Title: Plasma metabolites in female and male slow-aging mouse models (Snell dwarf, global and liver GHR knockout, PAPPA knockout), negative-mode LC-MS

Young adult mice from several long-lived or growth-hormone-deficient lines were fasted for 4 hours, and their plasma was analysed by reversed-phase LC-MS in negative ion mode. Snell dwarfs (Pit1 mutants lacking growth hormone, prolactin and TSH) are compared with normal littermates, global and liver-specific growth hormone receptor knockouts with their wild-type or Cre-negative controls, and PAPPA knockouts, which lack the protease that releases IGF-1 from IGFBP4, with heterozygotes. Males and females are kept separate.

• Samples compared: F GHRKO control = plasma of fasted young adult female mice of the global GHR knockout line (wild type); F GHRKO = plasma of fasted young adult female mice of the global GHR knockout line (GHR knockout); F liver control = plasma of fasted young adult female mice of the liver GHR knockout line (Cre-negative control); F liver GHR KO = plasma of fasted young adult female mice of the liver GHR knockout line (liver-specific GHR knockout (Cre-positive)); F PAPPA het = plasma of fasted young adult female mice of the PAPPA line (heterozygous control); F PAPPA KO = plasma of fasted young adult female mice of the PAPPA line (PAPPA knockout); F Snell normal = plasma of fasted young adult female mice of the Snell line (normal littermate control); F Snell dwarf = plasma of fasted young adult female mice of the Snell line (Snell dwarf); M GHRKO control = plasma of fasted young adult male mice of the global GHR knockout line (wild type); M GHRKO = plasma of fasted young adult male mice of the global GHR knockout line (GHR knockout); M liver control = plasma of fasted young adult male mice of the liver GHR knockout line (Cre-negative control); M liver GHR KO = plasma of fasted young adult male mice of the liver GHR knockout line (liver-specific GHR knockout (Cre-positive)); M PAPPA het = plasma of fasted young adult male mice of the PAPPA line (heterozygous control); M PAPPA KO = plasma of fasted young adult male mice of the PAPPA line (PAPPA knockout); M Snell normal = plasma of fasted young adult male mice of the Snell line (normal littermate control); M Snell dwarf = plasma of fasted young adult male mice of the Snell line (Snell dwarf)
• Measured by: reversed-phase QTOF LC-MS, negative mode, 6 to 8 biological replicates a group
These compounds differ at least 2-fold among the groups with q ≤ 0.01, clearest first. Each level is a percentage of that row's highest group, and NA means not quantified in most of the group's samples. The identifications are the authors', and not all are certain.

molecule,F GHRKO control,F GHRKO,F liver control,F liver GHR KO,F PAPPA het,F PAPPA KO,F Snell normal,F Snell dwarf,M GHRKO control,M GHRKO,M liver control,M liver GHR KO,M PAPPA het,M PAPPA KO,M Snell normal,M Snell dwarf
Thymidine,23,23,100,78,49,51,24,18,27,54,96,73,75,77,25,18
Glutathione disulfide,19,27,70,100,17,14,11,5,37,26,29,23,24,13,15,5
Glutaric acid,42,40,24,30,71,68,59,100,31,31,28,34,91,79,29,86
Pantothenic acid,62,82,74,71,46,71,100,65,38,54,40,47,22,34,30,71
LPE 18:0,63,83,90,81,64,100,80,33,15,66,51,56,12,26,63,40
Oxalic acid,73,68,64,82,69,56,71,28,95,39,75,100,75,43,81,20
Behenic acid,31,47,54,44,38,46,30,100,40,37,45,29,45,41,44,65
Adipic acid,49,55,40,47,42,46,40,44,44,61,44,31,95,100,33,66
Palmitic acid,66,100,79,85,74,84,46,41,76,74,100,67,75,82,57,55
Palmitoleic acid,53,88,77,60,66,59,36,33,56,64,100,48,58,55,70,39
4-Pyridoxic acid,51,85,46,64,44,48,68,100,48,74,60,83,42,43,52,84
Benzoic acid,70,48,36,39,72,55,48,30,43,45,82,100,30,32,41,27
N-Acetylphenylalanine,57,51,48,55,59,81,100,84,33,61,36,54,36,63,43,82
Aspartic acid,57,93,66,74,62,79,38,58,34,100,35,39,38,50,41,86
Linoleic acid,56,100,75,69,93,89,43,59,70,83,98,52,73,91,64,73
Leucine,94,45,77,84,69,86,88,75,76,54,69,100,65,46,60,56
Lysine,83,57,76,74,85,74,100,64,57,48,49,62,65,76,52,50
Tricosanoic acid,100,95,70,61,58,60,59,75,82,62,76,59,50,49,54,70

Oxalic acid is lower and glutaric acid higher in Snell dwarfs than in normal littermates of both sexes. Thymidine is elevated in both genotypes of the liver GHR knockout and PAPPA lines, pointing to a line or batch difference rather than an effect of genotype. Oxidized glutathione is highest in females of the liver GHR knockout line, in Cre-positive and Cre-negative mice alike.